Proteome of Saccharomyces cerevisiae wild-type, Δatg13, Δpho81 and double-deletion strains under phosphate or nitrogen starvation (rows 1–187 of 751)

Yeast cells of a W303 background were grown to early log phase, washed, and moved into medium lacking either phosphate or nitrogen. Atg13 is a core subunit of the Atg1 kinase complex that starts autophagy under nitrogen starvation. In this study, however, Atg13 proved dispensable for autophagy under phosphate starvation. Pho81 is an SPX-domain sensor of phospho-metabolites that inhibits the Pho80–Pho85 cyclin-dependent kinase and is needed to switch on the phosphate-starvation (PHO) response. It also binds the autophagy adaptor Atg11 and, during phosphate starvation, promotes Atg1-dependent phosphorylation of Atg11 needed for pexophagy. Proteins were quantified from the non-phosphorylated peptides left over after phosphopeptide enrichment of whole-cell digests.

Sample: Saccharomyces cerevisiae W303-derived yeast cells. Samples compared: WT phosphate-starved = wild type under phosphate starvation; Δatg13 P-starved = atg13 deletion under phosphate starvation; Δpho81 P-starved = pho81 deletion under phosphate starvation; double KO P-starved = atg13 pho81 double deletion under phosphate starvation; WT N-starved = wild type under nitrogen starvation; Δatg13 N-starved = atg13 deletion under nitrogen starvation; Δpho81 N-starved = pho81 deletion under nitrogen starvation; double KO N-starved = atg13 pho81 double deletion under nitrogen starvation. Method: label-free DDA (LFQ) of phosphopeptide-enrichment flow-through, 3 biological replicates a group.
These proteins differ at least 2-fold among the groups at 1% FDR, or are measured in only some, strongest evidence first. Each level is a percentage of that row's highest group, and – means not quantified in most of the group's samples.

gene	protein id	protein name	WT phosphate-starved	Δatg13 P-starved	Δpho81 P-starved	double KO P-starved	WT N-starved	Δatg13 N-starved	Δpho81 N-starved	double KO N-starved
PHO5	P00635	Repressible acid phosphatase	100	82	<1	<1	<1	<1	<1	<1
PHO11/PHO12	P35842	Acid phosphatase PHO11	100	93	<1	<1	3	2	1	1
GND2	P53319	6-phosphogluconate dehydrogenase, decarboxylating 2	100	85	17	15	2	–	1	<1
PHO84	P25297	Inorganic phosphate transporter PHO84	64	100	–	–	<1	–	<1	–
VTC3	Q02725	Vacuolar transporter chaperone 3 complex subunit 3	100	98	2	3	14	16	4	4
DAL7	P21826	Malate synthase 2	<1	<1	7	7	73	66	100	59
TKL2	P33315	Transketolase 2	100	97	27	30	7	3	6	–
YDL218W	Q07629	Uncharacterized membrane protein YDL218W	100	92	9	11	2	–	<1	–
SSA4	P22202	Heat shock protein SSA4	100	92	80	87	11	6	7	4
GRE1	Q08969	Protein GRE1	100	90	3	4	2	–	–	–
YPR127W	Q06494	Putative pyridoxal reductase	92	100	49	47	24	7	18	6
AGX1	P43567	Alanine--glyoxylate aminotransferase 1	78	73	100	99	20	<1	9	2
GAP1	P19145	General amino-acid permease GAP1	10	10	11	11	81	58	100	55
MSC1	Q03104	Meiotic sister chromatid recombination protein 1	96	100	50	53	13	7	18	6
BNA2	P47125	Indoleamine 2,3-dioxygenase	38	43	100	96	3	4	11	5
PDC6	P26263	Pyruvate decarboxylase isozyme 3	76	100	1	1	37	1	33	–
CTT1	P06115	Catalase T	97	100	32	35	17	9	19	9
YHI9	P38765	Uncharacterized isomerase YHI9	10	10	22	19	100	41	89	39
VTC4	P47075	Vacuolar transporter chaperone complex subunit 4	100	97	13	12	27	23	14	14
YGP1	P38616	Protein YGP1	37	36	90	100	21	9	15	8
GAD1	Q04792	Glutamate decarboxylase	100	99	45	48	19	14	17	13
YMR090W	Q04304	UPF0659 protein YMR090W	100	94	51	50	37	13	22	13
SNZ1	Q03148	Pyridoxal 5'-phosphate synthase subunit SNZ1	10	11	100	99	81	26	64	27
TMA10	Q06177	Translation machinery-associated protein 10	14	12	3	5	77	67	100	63
GPP2	P40106	Glycerol-1-phosphate phosphohydrolase 2	95	100	55	64	26	18	12	18
ARO10	Q06408	Transaminated amino acid decarboxylase	38	38	96	100	16	8	29	16
TDH1	P00360	Glyceraldehyde-3-phosphate dehydrogenase 1	99	100	79	75	13	14	12	13
PUT1	P09368	Proline dehydrogenase, mitochondrial	7	8	12	11	100	38	88	26
SSA3	P09435	Heat shock protein SSA3	99	100	42	58	21	–	6	–
ACH1	P32316	Acetyl-CoA hydrolase	70	70	96	100	25	18	22	17
SIP18	P50263	Protein SIP18	100	81	10	11	5	–	–	–
HXT5	P38695	Probable glucose transporter HXT5	96	100	21	21	51	14	53	12
PDR12	Q02785	ATP-dependent permease PDR12	6	6	67	59	100	58	65	35
MEP2	P41948	Ammonium transporter MEP2	–	–	10	7	70	38	100	49
TY1B-LR3	P0C2I6	Transposon Ty1-LR3 Gag-Pol polyprotein	50	50	100	92	17	20	22	20
GRX1	P25373	Glutaredoxin-1	100	93	49	49	42	11	25	10
ADR1	P07248	Regulatory protein ADR1	91	100	60	75	14	4	8	12
GCY1	P14065	Glycerol 2-dehydrogenase (NADP(+))	100	96	54	55	26	19	33	20
HBT1	Q07653	Protein HBT1	100	97	23	27	39	9	32	6
STR3	P53101	Cystathionine beta-lyase	13	16	23	24	100	69	82	64
PHO8	P11491	Repressible alkaline phosphatase	100	99	30	31	32	19	27	17
RTN2	Q12443	Reticulon-like protein 2	99	100	50	58	46	13	37	12
NQM1	P53228	Transaldolase NQM1	100	93	67	76	69	14	50	15
YJR096W	P47137	Uncharacterized oxidoreductase YJR096W	98	100	48	50	23	16	24	15
HSP30	P25619	30 kDa heat shock protein	92	100	23	27	16	–	19	4
ARG7	Q04728	Arginine biosynthesis bifunctional protein ArgJ, mitochondrial	19	21	42	37	86	57	100	54
SSE2	P32590	Heat shock protein homolog SSE2	99	100	84	89	34	18	29	17
ATG34	Q12292	Autophagy-related protein 34	88	100	77	78	–	14	–	20
PIG2	P40187	GSY2-interacting protein PIG2	93	100	33	38	45	16	37	12
VTC1	P40046	Vacuolar transporter chaperone complex subunit 1	100	95	11	11	22	17	10	11
CAR1	P00812	Arginase	23	23	54	48	95	78	100	84
YNR034W-A	Q3E841	Uncharacterized protein YNR034W-A	96	100	68	73	41	22	22	18
HSP26	P15992	Heat shock protein 26	100	95	63	65	19	5	17	5
OM45	P16547	Mitochondrial outer membrane protein OM45	91	100	64	66	40	17	36	17
YKL100C	P34248	Probable intramembrane protease YKL100C	84	100	69	80	26	5	19	9
NDE2	Q07500	External NADH-ubiquinone oxidoreductase 2, mitochondrial	100	89	66	61	42	9	48	–
SPG4	Q04438	Stationary phase protein 4	74	69	11	15	100	74	82	62
SRY1	P36007	L-threo-3-hydroxyaspartate ammonia-lyase	15	15	28	28	100	41	69	40
ACB1	P31787	Acyl-CoA-binding protein	100	78	37	38	51	11	23	12
COX2	P00410	Cytochrome c oxidase subunit 2	77	81	28	100	68	43	19	47
GPM2	Q12008	Phosphoglycerate mutase 2	100	97	50	53	34	22	34	21
ALD3	P54114	Aldehyde dehydrogenase [NAD(P)+] 2	100	100	34	43	40	20	33	20
FMP16	Q12497	Protein FMP16, mitochondrial	100	69	11	10	19	–	8	–
GLK1	P17709	Glucokinase-1	100	100	59	56	24	19	21	18
FMP45	Q07651	SUR7 family protein FMP45	100	86	24	26	21	–	16	–
GDE1	Q02979	Glycerophosphocholine phosphodiesterase GDE1	94	100	22	23	22	24	20	24
COX13	P32799	Cytochrome c oxidase subunit 13, mitochondrial	86	87	33	100	65	37	20	43
YDR262W	Q12331	FAS1 domain-containing protein YDR262W	100	90	59	68	51	9	58	18
PGM2	P37012	Phosphoglucomutase 2	100	96	50	52	32	23	30	23
ALR1	Q08269	Magnesium transporter ALR1	100	91	46	41	11	21	17	13
MAF1	P41910	Repressor of RNA polymerase III transcription MAF1	100	90	34	36	23	24	21	23
VTC2	P43585	Vacuolar transporter chaperone complex subunit 2	100	99	25	23	37	33	30	25
GTO1	P48239	Glutathione S-transferase omega-like 1	15	12	8	10	78	34	100	28
HSP104	P31539	Heat shock protein 104	100	100	75	79	48	28	36	27
ATG33	Q06485	Autophagy-related protein 33	81	100	79	77	36	20	37	20
YNL208W	P40159	Uncharacterized protein YNL208W	100	83	37	41	19	11	20	14
GTT1	P40582	Glutathione S-transferase 1	100	99	74	78	32	22	35	25
ERG3	P32353	Delta(7)-sterol 5(6)-desaturase ERG3	100	88	83	76	35	20	33	21
MAE1	P36013	NAD-dependent malic enzyme, mitochondrial	51	46	99	100	38	23	48	25
GUD1	Q07729	Probable guanine deaminase	17	32	13	17	65	54	100	56
GDH2	P33327	NAD-specific glutamate dehydrogenase	45	46	50	50	99	30	100	25
GDB1	Q06625	Glycogen debranching enzyme	99	100	85	80	59	29	60	27
DCS2	Q12123	Inactive diphosphatase DCS2	95	100	58	55	59	23	55	21
MET10	P39692	Sulfite reductase [NADPH] flavoprotein component	25	25	64	57	100	64	96	60
ALD4	P46367	Potassium-activated aldehyde dehydrogenase, mitochondrial	97	100	66	61	46	30	52	28
GGC1	P38988	Mitochondrial GTP/GDP carrier protein 1	25	27	53	46	77	78	100	80
UGP1	P32861	UTP--glucose-1-phosphate uridylyltransferase	100	93	60	62	36	36	30	33
YGR201C	P42936	Putative elongation factor 1 gamma homolog	100	99	26	26	31	9	29	13
SKN1	P33336	Beta-glucan synthesis-associated protein SKN1	100	90	55	56	41	14	36	14
UTH1	P36135	Probable secreted beta-glucosidase UTH1	51	50	90	100	35	22	29	22
ICL1	P28240	Isocitrate lyase	14	10	21	24	100	12	53	13
TSL1	P38427	Trehalose synthase complex regulatory subunit TSL1	93	100	46	47	41	33	45	31
TSA2	Q04120	Peroxiredoxin TSA2	89	100	86	90	40	20	28	22
POT1	P27796	3-ketoacyl-CoA thiolase, peroxisomal	71	74	28	29	100	8	31	18
SOL4	P53315	6-phosphogluconolactonase 4	95	100	39	40	62	24	65	23
PAI3	P01094	Protease A inhibitor 3	100	84	38	29	30	11	22	–
AMS1	P22855	Alpha-mannosidase	97	100	76	78	38	26	48	27
HSP12	P22943	12 kDa heat shock protein	100	87	44	46	52	16	40	14
ASP3-1/ASP3-4/ASP3-3/…	P0CZ17	L-asparaginase 2-1	–	–	–	–	100	16	83	13
CTP1	P38152	Tricarboxylate transport protein	27	29	35	29	68	97	83	100
ECM4	P36156	Glutathione S-transferase omega-like 2	87	100	76	72	43	18	46	19
ADH5	P38113	Alcohol dehydrogenase 5	38	36	100	87	26	24	39	23
LYS4	P49367	Homoaconitase, mitochondrial	33	33	55	51	75	98	92	100
OLE1	P21147	Acyl-CoA desaturase 1	100	86	70	74	27	38	23	48
YNL115C	P53925	Uncharacterized vacuolar membrane protein YNL115C	100	97	51	54	59	28	50	25
RPL23B/RPL23A	P0CX42	Large ribosomal subunit protein uL14B	33	32	37	35	69	95	82	100
RPL16A	P26784	Large ribosomal subunit protein uL13A	31	31	34	32	67	100	79	94
PMA2	P19657	Plasma membrane ATPase 2	92	100	43	43	29	–	17	–
RPL20B/RPL20A	P0CX24	Large ribosomal subunit protein eL20B	37	36	41	38	83	100	84	98
VSB1	P53273	Vacuolar basic amino acid transporter VSB1	26	30	27	25	92	91	100	83
PYK2	P52489	Pyruvate kinase 2	100	100	67	65	29	33	27	33
CIT2	P08679	Citrate synthase, peroxisomal	50	59	92	100	45	33	30	34
BNA3	P47039	Probable kynurenine--oxoglutarate transaminase BNA3	30	31	36	39	96	80	100	79
GLO1	P50107	Glyoxalase I	100	97	48	52	45	30	39	32
TDH2	P00358	Glyceraldehyde-3-phosphate dehydrogenase 2	85	75	100	97	21	30	29	35
MET5	P47169	Sulfite reductase [NADPH] subunit beta	31	32	64	60	100	60	97	56
YDR461C-A	Q2V2P7	Uncharacterized protein YDR461C-A	100	82	55	50	35	14	31	14
ERG25	P53045	C-4 methylsterol oxidase ERG25	90	99	100	100	33	20	34	20
GRX2	P17695	Glutaredoxin-2	97	100	53	51	46	27	40	28
LYS9	P38999	Saccharopine dehydrogenase [NADP(+), L-glutamate-forming]	36	34	39	39	78	100	84	98
GRE2	Q12068	NADPH-dependent methylglyoxal reductase GRE2	100	100	54	57	45	32	40	32
YBR062C	P38239	Uncharacterized RING finger protein YBR062C	94	75	44	52	100	27	61	16
TRX2	P22803	Thioredoxin-2	100	94	57	57	46	18	34	19
TMT1	P32643	Trans-aconitate 3-methyltransferase	26	23	39	36	98	44	100	42
BNA5	Q05979	Kynureninase	100	96	70	69	31	28	29	25
HSP31	Q04432	Glutathione-independent glyoxalase HSP31	100	84	72	69	50	22	35	21
HIS5	P07172	Histidinol-phosphate aminotransferase	32	30	59	54	100	57	77	52
ECM38	Q05902	Glutathione hydrolase proenzyme	86	66	47	45	100	26	69	24
DLD3	P39976	D-2-hydroxyglutarate--pyruvate transhydrogenase DLD3	41	40	95	100	34	47	37	48
AIM41	Q12032	Altered inheritance of mitochondria protein 41, mitochondrial	100	100	80	84	47	28	48	27
KTR1	P27810	Alpha-1,2 mannosyltransferase KTR1	73	67	91	100	40	25	40	32
YMC2	P38087	Carrier protein YMC2, mitochondrial	22	20	48	46	76	65	100	62
URA8	P38627	CTP synthase 2	66	67	99	100	38	32	35	31
URA2	P07259	Multifunctional protein URA2	38	40	95	100	35	43	36	43
GLY1	P37303	Low specificity L-threonine aldolase	39	38	91	100	29	31	34	33
ENO1	P00924	Enolase 1	100	91	76	71	29	24	28	26
GUT2	P32191	Glycerol-3-phosphate dehydrogenase, mitochondrial	99	100	69	65	74	35	75	33
CHS1	P08004	Chitin synthase 1	13	16	10	16	75	91	98	100
MET14	Q02196	Adenylyl-sulfate kinase	27	27	52	44	100	90	95	73
RDL1	Q12305	Thiosulfate:glutathione sulfurtransferase	100	89	70	71	33	27	28	26
RTC3	P38804	Restriction of telomere capping protein 3	100	97	39	39	39	17	21	19
YHR138C	P38841	Uncharacterized protein YHR138C	94	100	51	57	68	20	43	19
GLC3	P32775	1,4-alpha-glucan-branching enzyme	95	100	74	78	56	34	46	30
DUR1,2	P32528	Urea amidolyase	33	34	43	42	93	73	100	70
SMT3	Q12306	Ubiquitin-like protein SMT3	100	87	63	61	45	29	41	26
YAP3	P38749	AP-1-like transcription factor YAP3	95	100	95	98	36	36	23	18
ATP17	Q06405	ATP synthase subunit f, mitochondrial	61	85	90	100	37	24	24	14
YNL134C	P53912	Uncharacterized protein YNL134C	74	71	94	100	37	32	29	31
CPA2	P03965	Carbamoyl phosphate synthase arginine-specific large chain	35	36	91	86	93	82	100	81
FMP27	Q06179	Protein FMP27, mitochondrial	56	60	87	100	28	19	39	16
KRE2	P27809	Glycolipid 2-alpha-mannosyltransferase	74	80	97	100	49	30	43	34
COX5A	P00424	Cytochrome c oxidase subunit 5A, mitochondrial	85	79	54	100	71	41	27	44
RPL26B	P53221	Large ribosomal subunit protein uL24B	36	38	41	38	78	97	88	100
FMP40	Q08968	Protein adenylyltransferase SelO, mitochondrial	100	94	35	40	26	22	33	22
BDH2	P39713	Probable diacetyl reductase [(R)-acetoin forming] 2	96	100	37	43	53	30	50	28
TDA1	Q03533	Serine/threonine-protein kinase TDA1	100	98	8	–	35	12	38	–
OYE3	P41816	NADPH dehydrogenase 3	50	48	80	100	26	23	18	21
GPH1	P06738	Glycogen phosphorylase	100	98	48	49	54	42	58	37
YHR033W	P38690	Uncharacterized protein YHR033W	97	100	13	12	–	–	–	–
GPG1	P53130	Heterotrimeric G protein gamma subunit GPG1	100	93	86	82	22	20	27	19
PRX1	P34227	Peroxiredoxin PRX1, mitochondrial	99	100	74	70	38	30	54	30
RCF2	P53721	Respiratory supercomplex factor 2, mitochondrial	98	100	85	95	46	25	31	28
RPL30	P14120	Large ribosomal subunit protein eL30	34	31	37	37	66	99	72	100
YGR021W	P53212	Probable transcriptional regulatory protein HAH1	22	21	25	19	71	100	64	83
NNR2	P36059	ATP-dependent (S)-NAD(P)H-hydrate dehydratase	90	100	69	74	58	32	54	35
LYS2	P07702	L-2-aminoadipate reductase	37	38	61	57	90	84	100	87
STB3	Q12427	Protein STB3	85	91	96	100	47	31	24	35
RPL13A/RPL13B	Q12690	Large ribosomal subunit protein eL13A	37	39	40	38	70	100	81	100
SNO1	Q03144	Pyridoxal 5'-phosphate synthase subunit SNO1	–	23	99	100	61	25	57	22
MET3	P08536	Sulfate adenylyltransferase	31	31	63	59	99	94	100	91
TFS1	P14306	Carboxypeptidase Y inhibitor	100	88	39	39	50	25	32	22
NNR1	P40165	NAD(P)H-hydrate epimerase	100	96	67	67	43	27	37	26
GPD1	Q00055	Glycerol-3-phosphate dehydrogenase [NAD(+)] 1	99	100	70	74	49	40	37	37
KGD2	P19262	Dihydrolipoyllysine-residue succinyltransferase component of 2-oxoglutarate dehydrogenase complex, mitochondrial	82	89	95	100	54	39	45	38
TPS2	P31688	Trehalose-phosphatase	100	95	59	64	47	38	49	39
TY2B-DR2/TY2B-OR2	Q03494	Transposon Ty2-DR2 Gag-Pol polyprotein	35	40	100	97	20	26	21	44
LYS1	P38998	Saccharopine dehydrogenase [NAD(+), L-lysine-forming]	36	43	58	63	89	97	96	100
ITR1	P30605	Myo-inositol transporter 1	60	68	100	82	9	–	27	18
MDH2	P22133	Malate dehydrogenase, cytoplasmic	100	96	28	38	85	31	47	36
ATG8	P38182	Autophagy-related protein 8	58	100	44	66	24	69	25	72
YIR035C	P40579	Uncharacterized oxidoreductase YIR035C	84	83	98	100	32	44	31	40
SUA5	P32579	Threonylcarbamoyl-AMP synthase	13	23	17	18	42	94	82	100
RPL4A	P10664	Large ribosomal subunit protein uL4A	39	40	44	39	68	100	82	99
ARG4	P04076	Argininosuccinate lyase	37	39	100	92	72	53	89	54
FMS1	P50264	Polyamine oxidase FMS1	93	97	95	100	40	37	27	33
RPL14B/RPL14A	P38754	Large ribosomal subunit protein eL14B	33	37	41	37	58	99	81	100
URA10	P30402	Orotate phosphoribosyltransferase 2	86	100	74	69	66	30	49	27

The phosphate-responsive proteins PHO5, PHO11/PHO12, PHO84, VTC3 and VTC4 peak in phosphate-starved wild-type and Δatg13 cells but are low or undetected in phosphate-starved Δpho81 and double-deletion cells, as expected if Pho81 is needed to activate the PHO pathway. Nitrogen-scavenging proteins such as GAP1, DAL7 and PUT1 peak under nitrogen starvation. The ribosomal proteins RPL16A and RPL4A are highest in nitrogen-starved strains lacking Atg13, consistent with reduced autophagic turnover of ribosomes.